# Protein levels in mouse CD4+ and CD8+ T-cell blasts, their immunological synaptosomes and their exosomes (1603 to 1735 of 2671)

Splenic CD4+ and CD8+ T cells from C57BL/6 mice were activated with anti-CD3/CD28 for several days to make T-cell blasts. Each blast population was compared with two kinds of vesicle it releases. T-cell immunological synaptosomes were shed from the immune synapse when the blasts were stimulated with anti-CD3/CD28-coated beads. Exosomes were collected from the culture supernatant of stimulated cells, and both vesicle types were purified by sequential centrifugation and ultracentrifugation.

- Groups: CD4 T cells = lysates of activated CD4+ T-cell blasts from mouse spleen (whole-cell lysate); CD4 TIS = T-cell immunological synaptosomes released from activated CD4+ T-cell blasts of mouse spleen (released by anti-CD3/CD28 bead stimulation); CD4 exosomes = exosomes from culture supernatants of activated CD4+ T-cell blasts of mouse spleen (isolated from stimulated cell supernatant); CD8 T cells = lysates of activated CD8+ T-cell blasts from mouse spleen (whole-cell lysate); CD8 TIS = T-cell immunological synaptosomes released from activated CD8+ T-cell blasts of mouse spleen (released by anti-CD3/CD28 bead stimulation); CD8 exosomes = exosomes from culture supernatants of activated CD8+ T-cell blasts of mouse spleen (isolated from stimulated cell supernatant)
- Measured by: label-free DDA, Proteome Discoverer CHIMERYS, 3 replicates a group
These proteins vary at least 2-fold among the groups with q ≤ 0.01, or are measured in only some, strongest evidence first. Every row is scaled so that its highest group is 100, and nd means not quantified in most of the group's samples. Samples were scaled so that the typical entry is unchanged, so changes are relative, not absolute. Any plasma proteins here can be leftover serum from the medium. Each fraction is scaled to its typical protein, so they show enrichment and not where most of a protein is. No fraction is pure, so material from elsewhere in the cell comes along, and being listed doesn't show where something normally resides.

- Gdi1 — CD4 T cells = 15, CD4 TIS = 52, CD4 exosomes = 53, CD8 T cells = 22, CD8 TIS = nd, CD8 exosomes = 100
- Ephx1 — CD4 T cells = 11, CD4 TIS = nd, CD4 exosomes = 100, CD8 T cells = nd, CD8 TIS = nd, CD8 exosomes = nd
- Scd2 — CD4 T cells = 34, CD4 TIS = 34, CD4 exosomes = 71, CD8 T cells = 31, CD8 TIS = 100, CD8 exosomes = 12
- Phf6 — CD4 T cells = 16, CD4 TIS = 31, CD4 exosomes = 60, CD8 T cells = 14, CD8 TIS = 100, CD8 exosomes = 11
- Srp9 — CD4 T cells = 4, CD4 TIS = 100, CD4 exosomes = 7, CD8 T cells = 7, CD8 TIS = 11, CD8 exosomes = 20
- Trrap — CD4 T cells = 97, CD4 TIS = nd, CD4 exosomes = 28, CD8 T cells = 79, CD8 TIS = 4, CD8 exosomes = 100
- Ascc2 — CD4 T cells = 100, CD4 TIS = nd, CD4 exosomes = 10, CD8 T cells = nd, CD8 TIS = nd, CD8 exosomes = nd
- Tspan14 — CD4 T cells = nd, CD4 TIS = 34, CD4 exosomes = 100, CD8 T cells = nd, CD8 TIS = 44, CD8 exosomes = 50
- Pdk3 — CD4 T cells = 64, CD4 TIS = 29, CD4 exosomes = 7, CD8 T cells = 100, CD8 TIS = 27, CD8 exosomes = 30
- Mrps23 — CD4 T cells = 100, CD4 TIS = nd, CD4 exosomes = nd, CD8 T cells = 73, CD8 TIS = 8, CD8 exosomes = 72
- Slc43a2 — CD4 T cells = nd, CD4 TIS = 96, CD4 exosomes = nd, CD8 T cells = nd, CD8 TIS = 5, CD8 exosomes = 100
- Aldh7a1 — CD4 T cells = 15, CD4 TIS = 13, CD4 exosomes = 100, CD8 T cells = 24, CD8 TIS = 81, CD8 exosomes = 21
- Prps2 — CD4 T cells = 100, CD4 TIS = 23, CD4 exosomes = nd, CD8 T cells = 86, CD8 TIS = 11, CD8 exosomes = 45
- Yes1 — CD4 T cells = nd, CD4 TIS = 29, CD4 exosomes = 77, CD8 T cells = nd, CD8 TIS = 100, CD8 exosomes = 5
- Isy1 — CD4 T cells = 40, CD4 TIS = 100, CD4 exosomes = 15, CD8 T cells = 38, CD8 TIS = 23, CD8 exosomes = 68
- Emc1 — CD4 T cells = 67, CD4 TIS = 4, CD4 exosomes = 100, CD8 T cells = 74, CD8 TIS = 81, CD8 exosomes = 61
- Nup155 — CD4 T cells = 100, CD4 TIS = 19, CD4 exosomes = 20, CD8 T cells = 94, CD8 TIS = 10, CD8 exosomes = 6
- Mepce — CD4 T cells = 33, CD4 TIS = 100, CD4 exosomes = 11, CD8 T cells = 16, CD8 TIS = 24, CD8 exosomes = 33
- Kiaa0319l — CD4 T cells = nd, CD4 TIS = nd, CD4 exosomes = 12, CD8 T cells = nd, CD8 TIS = 16, CD8 exosomes = 100
- Prkaa1 — CD4 T cells = 16, CD4 TIS = 100, CD4 exosomes = 12, CD8 T cells = 16, CD8 TIS = 70, CD8 exosomes = 11
- Chuk — CD4 T cells = 27, CD4 TIS = 58, CD4 exosomes = 100, CD8 T cells = 16, CD8 TIS = 68, CD8 exosomes = 19
- Polg — CD4 T cells = 100, CD4 TIS = nd, CD4 exosomes = nd, CD8 T cells = 72, CD8 TIS = 8, CD8 exosomes = nd
- Faah — CD4 T cells = 11, CD4 TIS = 5, CD4 exosomes = nd, CD8 T cells = 8, CD8 TIS = nd, CD8 exosomes = 100
- Rpl12 — CD4 T cells = 93, CD4 TIS = 44, CD4 exosomes = 17, CD8 T cells = 100, CD8 TIS = 31, CD8 exosomes = 52
- Ilf3 — CD4 T cells = 100, CD4 TIS = 13, CD4 exosomes = 34, CD8 T cells = 88, CD8 TIS = 23, CD8 exosomes = 21
- Puf60 — CD4 T cells = 71, CD4 TIS = 23, CD4 exosomes = 70, CD8 T cells = 69, CD8 TIS = 100, CD8 exosomes = 19
- Etfb — CD4 T cells = 100, CD4 TIS = 13, CD4 exosomes = 8, CD8 T cells = 88, CD8 TIS = 10, CD8 exosomes = 8
- Sec23a — CD4 T cells = 17, CD4 TIS = 58, CD4 exosomes = 100, CD8 T cells = 13, CD8 TIS = 55, CD8 exosomes = 25
- Dnaja1 — CD4 T cells = 19, CD4 TIS = 23, CD4 exosomes = 100, CD8 T cells = 24, CD8 TIS = 41, CD8 exosomes = 62
- Thg1l — CD4 T cells = 10, CD4 TIS = 100, CD4 exosomes = 13, CD8 T cells = 14, CD8 TIS = 27, CD8 exosomes = 41
- Slc44a1 — CD4 T cells = 8, CD4 TIS = 100, CD4 exosomes = 11, CD8 T cells = 11, CD8 TIS = 5, CD8 exosomes = 60
- Abracl — CD4 T cells = 91, CD4 TIS = 71, CD4 exosomes = 12, CD8 T cells = 100, CD8 TIS = 15, CD8 exosomes = 75
- Wdr77 — CD4 T cells = 47, CD4 TIS = 14, CD4 exosomes = 9, CD8 T cells = 63, CD8 TIS = 10, CD8 exosomes = 100
- Stk17b — CD4 T cells = 63, CD4 TIS = 100, CD4 exosomes = 11, CD8 T cells = 55, CD8 TIS = 35, CD8 exosomes = 33
- Rabep2 — CD4 T cells = 13, CD4 TIS = 100, CD4 exosomes = nd, CD8 T cells = 14, CD8 TIS = 75, CD8 exosomes = 19
- Tardbp — CD4 T cells = 100, CD4 TIS = 10, CD4 exosomes = 12, CD8 T cells = 70, CD8 TIS = 17, CD8 exosomes = 28
- Tmem134 — CD4 T cells = 14, CD4 TIS = 100, CD4 exosomes = 7, CD8 T cells = 12, CD8 TIS = 11, CD8 exosomes = 29
- Eif1ax — CD4 T cells = 72, CD4 TIS = 29, CD4 exosomes = 13, CD8 T cells = 100, CD8 TIS = 19, CD8 exosomes = 23
- Arhgap15 — CD4 T cells = 36, CD4 TIS = 100, CD4 exosomes = 34, CD8 T cells = 12, CD8 TIS = 79, CD8 exosomes = nd
- Prpf3 — CD4 T cells = 97, CD4 TIS = 16, CD4 exosomes = 32, CD8 T cells = 100, CD8 TIS = 15, CD8 exosomes = 26
- Ssrp1 — CD4 T cells = 95, CD4 TIS = 27, CD4 exosomes = 25, CD8 T cells = 100, CD8 TIS = 19, CD8 exosomes = 29
- Gfus — CD4 T cells = 100, CD4 TIS = 54, CD4 exosomes = 11, CD8 T cells = 80, CD8 TIS = 12, CD8 exosomes = 72
- Chrac1 — CD4 T cells = 100, CD4 TIS = nd, CD4 exosomes = nd, CD8 T cells = 87, CD8 TIS = nd, CD8 exosomes = 21
- Mettl16 — CD4 T cells = 7, CD4 TIS = 100, CD4 exosomes = 12, CD8 T cells = 8, CD8 TIS = 16, CD8 exosomes = 49
- Cdk4 — CD4 T cells = 100, CD4 TIS = 55, CD4 exosomes = nd, CD8 T cells = 86, CD8 TIS = nd, CD8 exosomes = 18
- Rpl31 — CD4 T cells = 88, CD4 TIS = 17, CD4 exosomes = 49, CD8 T cells = 100, CD8 TIS = 55, CD8 exosomes = 35
- Snrnp70 — CD4 T cells = 51, CD4 TIS = 21, CD4 exosomes = 100, CD8 T cells = 40, CD8 TIS = 28, CD8 exosomes = 31
- Fdps — CD4 T cells = 79, CD4 TIS = 62, CD4 exosomes = 12, CD8 T cells = 64, CD8 TIS = 27, CD8 exosomes = 100
- Pafah1b3 — CD4 T cells = 28, CD4 TIS = 24, CD4 exosomes = 4, CD8 T cells = 100, CD8 TIS = 39, CD8 exosomes = 73
- Actbl2 — CD4 T cells = 18, CD4 TIS = 100, CD4 exosomes = 11, CD8 T cells = 22, CD8 TIS = 24, CD8 exosomes = 35
- Igsf3 — CD4 T cells = nd, CD4 TIS = 36, CD4 exosomes = 100, CD8 T cells = nd, CD8 TIS = 14, CD8 exosomes = 97
- Serpinb6 — CD4 T cells = 17, CD4 TIS = 23, CD4 exosomes = 59, CD8 T cells = 47, CD8 TIS = 100, CD8 exosomes = 91
- Rabl3 — CD4 T cells = 9, CD4 TIS = 54, CD4 exosomes = 100, CD8 T cells = 8, CD8 TIS = 58, CD8 exosomes = 22
- Bdh1 — CD4 T cells = 51, CD4 TIS = 10, CD4 exosomes = 100, CD8 T cells = 36, CD8 TIS = 20, CD8 exosomes = nd
- Oxct1 — CD4 T cells = 100, CD4 TIS = 27, CD4 exosomes = 12, CD8 T cells = 77, CD8 TIS = 12, CD8 exosomes = 9
- Echdc1 — CD4 T cells = 15, CD4 TIS = 52, CD4 exosomes = 99, CD8 T cells = 14, CD8 TIS = 100, CD8 exosomes = nd
- Tulp3 — CD4 T cells = nd, CD4 TIS = 100, CD4 exosomes = 6, CD8 T cells = nd, CD8 TIS = 26, CD8 exosomes = nd
- Sntb1 — CD4 T cells = 5, CD4 TIS = 22, CD4 exosomes = 9, CD8 T cells = 18, CD8 TIS = 100, CD8 exosomes = 32
- Luc7l3 — CD4 T cells = 100, CD4 TIS = 42, CD4 exosomes = 45, CD8 T cells = 89, CD8 TIS = 21, CD8 exosomes = 8
- Prkacb — CD4 T cells = 29, CD4 TIS = 100, CD4 exosomes = 30, CD8 T cells = 20, CD8 TIS = 44, CD8 exosomes = 33
- Mdh1 — CD4 T cells = 17, CD4 TIS = 45, CD4 exosomes = 73, CD8 T cells = 16, CD8 TIS = 100, CD8 exosomes = 26
- Rpl23a — CD4 T cells = 89, CD4 TIS = 28, CD4 exosomes = 44, CD8 T cells = 100, CD8 TIS = 36, CD8 exosomes = 35
- Polr2j — CD4 T cells = 70, CD4 TIS = nd, CD4 exosomes = 13, CD8 T cells = 100, CD8 TIS = 18, CD8 exosomes = nd
- Upf2 — CD4 T cells = 11, CD4 TIS = 46, CD4 exosomes = 100, CD8 T cells = 11, CD8 TIS = 70, CD8 exosomes = 10
- C2cd5 — CD4 T cells = 17, CD4 TIS = 64, CD4 exosomes = 43, CD8 T cells = 15, CD8 TIS = 100, CD8 exosomes = 16
- Ddb1 — CD4 T cells = 100, CD4 TIS = 25, CD4 exosomes = 57, CD8 T cells = 86, CD8 TIS = 49, CD8 exosomes = 49
- Cemip2 — CD4 T cells = 6, CD4 TIS = nd, CD4 exosomes = 100, CD8 T cells = 6, CD8 TIS = 44, CD8 exosomes = 16
- Copz1 — CD4 T cells = 100, CD4 TIS = 28, CD4 exosomes = 30, CD8 T cells = 91, CD8 TIS = 10, CD8 exosomes = 47
- Bcap29 — CD4 T cells = 12, CD4 TIS = 19, CD4 exosomes = 100, CD8 T cells = 16, CD8 TIS = 41, CD8 exosomes = 10
- Mpp2 — CD4 T cells = 19, CD4 TIS = 100, CD4 exosomes = nd, CD8 T cells = 12, CD8 TIS = 50, CD8 exosomes = nd
- Rps27l — CD4 T cells = 95, CD4 TIS = 17, CD4 exosomes = 7, CD8 T cells = 100, CD8 TIS = 27, CD8 exosomes = 57
- Pdia4 — CD4 T cells = 48, CD4 TIS = 41, CD4 exosomes = 100, CD8 T cells = 43, CD8 TIS = 90, CD8 exosomes = 24
- Smc6 — CD4 T cells = 7, CD4 TIS = 100, CD4 exosomes = 8, CD8 T cells = 7, CD8 TIS = 14, CD8 exosomes = 37
- Adam19 — CD4 T cells = nd, CD4 TIS = 23, CD4 exosomes = nd, CD8 T cells = 6, CD8 TIS = 100, CD8 exosomes = nd
- Stk38l — CD4 T cells = 100, CD4 TIS = 91, CD4 exosomes = 8, CD8 T cells = 93, CD8 TIS = 39, CD8 exosomes = nd
- Rpl23 — CD4 T cells = 82, CD4 TIS = 19, CD4 exosomes = 49, CD8 T cells = 100, CD8 TIS = 64, CD8 exosomes = 45
- S100a13 — CD4 T cells = 100, CD4 TIS = 89, CD4 exosomes = 74, CD8 T cells = 33, CD8 TIS = 48, CD8 exosomes = 16
- Naa15 — CD4 T cells = 91, CD4 TIS = 22, CD4 exosomes = 34, CD8 T cells = 95, CD8 TIS = 37, CD8 exosomes = 100
- Tcerg1 — CD4 T cells = 100, CD4 TIS = 11, CD4 exosomes = 10, CD8 T cells = 87, CD8 TIS = 29, CD8 exosomes = 22
- Pef1 — CD4 T cells = 12, CD4 TIS = 22, CD4 exosomes = 100, CD8 T cells = 11, CD8 TIS = 43, CD8 exosomes = 79
- Mthfd1l — CD4 T cells = 100, CD4 TIS = 12, CD4 exosomes = 25, CD8 T cells = 87, CD8 TIS = 39, CD8 exosomes = 16
- Erg28 — CD4 T cells = 16, CD4 TIS = 29, CD4 exosomes = 100, CD8 T cells = 14, CD8 TIS = 20, CD8 exosomes = 46
- Rpn2 — CD4 T cells = 99, CD4 TIS = 16, CD4 exosomes = 45, CD8 T cells = 100, CD8 TIS = 23, CD8 exosomes = 54
- Pnp — CD4 T cells = 100, CD4 TIS = 80, CD4 exosomes = 9, CD8 T cells = 41, CD8 TIS = 6, CD8 exosomes = 65
- Vamp2 — CD4 T cells = 10, CD4 TIS = 100, CD4 exosomes = 54, CD8 T cells = 10, CD8 TIS = 8, CD8 exosomes = 89
- Rab32 — CD4 T cells = 20, CD4 TIS = 100, CD4 exosomes = 51, CD8 T cells = 22, CD8 TIS = 59, CD8 exosomes = 59
- Snrpb2 — CD4 T cells = 100, CD4 TIS = nd, CD4 exosomes = nd, CD8 T cells = 95, CD8 TIS = 13, CD8 exosomes = 40
- Scaf4 — CD4 T cells = 8, CD4 TIS = nd, CD4 exosomes = 100, CD8 T cells = 9, CD8 TIS = 63, CD8 exosomes = nd
- Mcm2 — CD4 T cells = 100, CD4 TIS = 20, CD4 exosomes = 24, CD8 T cells = 78, CD8 TIS = 44, CD8 exosomes = 22
- Trim65 — CD4 T cells = 100, CD4 TIS = nd, CD4 exosomes = nd, CD8 T cells = nd, CD8 TIS = 5, CD8 exosomes = nd
- Psmb2 — CD4 T cells = 58, CD4 TIS = 28, CD4 exosomes = 100, CD8 T cells = 69, CD8 TIS = 50, CD8 exosomes = 61
- Eef1d — CD4 T cells = 96, CD4 TIS = 39, CD4 exosomes = 16, CD8 T cells = 100, CD8 TIS = 20, CD8 exosomes = 52
- Toe1 — CD4 T cells = 99, CD4 TIS = 100, CD4 exosomes = 9, CD8 T cells = 87, CD8 TIS = 37, CD8 exosomes = nd
- Slc12a7 — CD4 T cells = nd, CD4 TIS = 100, CD4 exosomes = 81, CD8 T cells = nd, CD8 TIS = 74, CD8 exosomes = 32
- Gpm6b — CD4 T cells = nd, CD4 TIS = nd, CD4 exosomes = 100, CD8 T cells = nd, CD8 TIS = nd, CD8 exosomes = 16
- Il18r1 — CD4 T cells = nd, CD4 TIS = 23, CD4 exosomes = 10, CD8 T cells = nd, CD8 TIS = 86, CD8 exosomes = 100
- Cand2 — CD4 T cells = 13, CD4 TIS = 100, CD4 exosomes = 8, CD8 T cells = 11, CD8 TIS = 24, CD8 exosomes = 27
- Psmc2 — CD4 T cells = 37, CD4 TIS = 13, CD4 exosomes = 100, CD8 T cells = 44, CD8 TIS = 39, CD8 exosomes = 51
- Ndufa13 — CD4 T cells = 20, CD4 TIS = 42, CD4 exosomes = 100, CD8 T cells = 17, CD8 TIS = 38, CD8 exosomes = 26
- Fcsk — CD4 T cells = 21, CD4 TIS = 19, CD4 exosomes = 59, CD8 T cells = 14, CD8 TIS = 100, CD8 exosomes = 16
- Ctsw — CD4 T cells = nd, CD4 TIS = nd, CD4 exosomes = 11, CD8 T cells = 17, CD8 TIS = 100, CD8 exosomes = nd
- Ap2a1 — CD4 T cells = 21, CD4 TIS = 43, CD4 exosomes = 100, CD8 T cells = 24, CD8 TIS = 80, CD8 exosomes = 68
- Mapk3 — CD4 T cells = 53, CD4 TIS = 100, CD4 exosomes = 26, CD8 T cells = 33, CD8 TIS = 95, CD8 exosomes = 14
- Rab18 — CD4 T cells = 22, CD4 TIS = 35, CD4 exosomes = 54, CD8 T cells = 19, CD8 TIS = 65, CD8 exosomes = 100
- Prune1 — CD4 T cells = 82, CD4 TIS = 100, CD4 exosomes = 14, CD8 T cells = 68, CD8 TIS = 18, CD8 exosomes = nd
- Usp10 — CD4 T cells = 88, CD4 TIS = nd, CD4 exosomes = nd, CD8 T cells = 100, CD8 TIS = nd, CD8 exosomes = 27
- Rpl26 — CD4 T cells = 79, CD4 TIS = 22, CD4 exosomes = 100, CD8 T cells = 62, CD8 TIS = 52, CD8 exosomes = 29
- Map3k7 — CD4 T cells = 16, CD4 TIS = 100, CD4 exosomes = 16, CD8 T cells = nd, CD8 TIS = 24, CD8 exosomes = 10
- Polrmt — CD4 T cells = 22, CD4 TIS = nd, CD4 exosomes = nd, CD8 T cells = 18, CD8 TIS = nd, CD8 exosomes = 100
- Gsdmd — CD4 T cells = 6, CD4 TIS = 35, CD4 exosomes = 65, CD8 T cells = 8, CD8 TIS = 14, CD8 exosomes = 100
- Bud23 — CD4 T cells = 85, CD4 TIS = nd, CD4 exosomes = nd, CD8 T cells = 100, CD8 TIS = nd, CD8 exosomes = 17
- Syne3 — CD4 T cells = 100, CD4 TIS = nd, CD4 exosomes = 21, CD8 T cells = 50, CD8 TIS = nd, CD8 exosomes = 17
- Hsp90b1 — CD4 T cells = 60, CD4 TIS = 29, CD4 exosomes = 100, CD8 T cells = 75, CD8 TIS = 72, CD8 exosomes = 37
- Serping1 — CD4 T cells = nd, CD4 TIS = nd, CD4 exosomes = 13, CD8 T cells = nd, CD8 TIS = nd, CD8 exosomes = 100
- Fbxo9 — CD4 T cells = 18, CD4 TIS = 100, CD4 exosomes = 15, CD8 T cells = 14, CD8 TIS = 32, CD8 exosomes = 35
- Ppp1r13b — CD4 T cells = 16, CD4 TIS = 100, CD4 exosomes = 20, CD8 T cells = 16, CD8 TIS = 32, CD8 exosomes = 39
- Shmt2 — CD4 T cells = 67, CD4 TIS = 30, CD4 exosomes = 29, CD8 T cells = 100, CD8 TIS = 71, CD8 exosomes = 18
- Thoc5 — CD4 T cells = 9, CD4 TIS = 33, CD4 exosomes = 14, CD8 T cells = 12, CD8 TIS = 6, CD8 exosomes = 100
- Dohh — CD4 T cells = 86, CD4 TIS = 24, CD4 exosomes = 8, CD8 T cells = 100, CD8 TIS = 21, CD8 exosomes = 47
- Gatd3 — CD4 T cells = 42, CD4 TIS = 34, CD4 exosomes = 70, CD8 T cells = 25, CD8 TIS = 100, CD8 exosomes = 8
- Ubc — CD4 T cells = 8, CD4 TIS = nd, CD4 exosomes = 100, CD8 T cells = 7, CD8 TIS = 15, CD8 exosomes = nd
- Elob — CD4 T cells = 100, CD4 TIS = 23, CD4 exosomes = 85, CD8 T cells = 87, CD8 TIS = 48, CD8 exosomes = 26
- Apeh — CD4 T cells = 81, CD4 TIS = 9, CD4 exosomes = 10, CD8 T cells = 100, CD8 TIS = 25, CD8 exosomes = 95
- Oard1 — CD4 T cells = 16, CD4 TIS = 14, CD4 exosomes = 100, CD8 T cells = 14, CD8 TIS = 74, CD8 exosomes = 7
- Coq6 — CD4 T cells = 100, CD4 TIS = nd, CD4 exosomes = 10, CD8 T cells = 85, CD8 TIS = 39, CD8 exosomes = nd
- Cfdp1 — CD4 T cells = 100, CD4 TIS = nd, CD4 exosomes = nd, CD8 T cells = 76, CD8 TIS = 8, CD8 exosomes = nd
- Nol10 — CD4 T cells = 83, CD4 TIS = 5, CD4 exosomes = 7, CD8 T cells = 100, CD8 TIS = 12, CD8 exosomes = nd
- Ptpn11 — CD4 T cells = 27, CD4 TIS = 40, CD4 exosomes = nd, CD8 T cells = 14, CD8 TIS = nd, CD8 exosomes = 100
- Wdr75 — CD4 T cells = 93, CD4 TIS = nd, CD4 exosomes = 93, CD8 T cells = 100, CD8 TIS = 61, CD8 exosomes = 25
- Psmd5 — CD4 T cells = 64, CD4 TIS = 40, CD4 exosomes = 18, CD8 T cells = 65, CD8 TIS = 19, CD8 exosomes = 100
- Hdlbp — CD4 T cells = 95, CD4 TIS = 43, CD4 exosomes = 21, CD8 T cells = 100, CD8 TIS = 62, CD8 exosomes = 33
- Psph — CD4 T cells = 61, CD4 TIS = 28, CD4 exosomes = 23, CD8 T cells = 81, CD8 TIS = 21, CD8 exosomes = 100
- Anks1a — CD4 T cells = nd, CD4 TIS = 100, CD4 exosomes = 8, CD8 T cells = nd, CD8 TIS = nd, CD8 exosomes = nd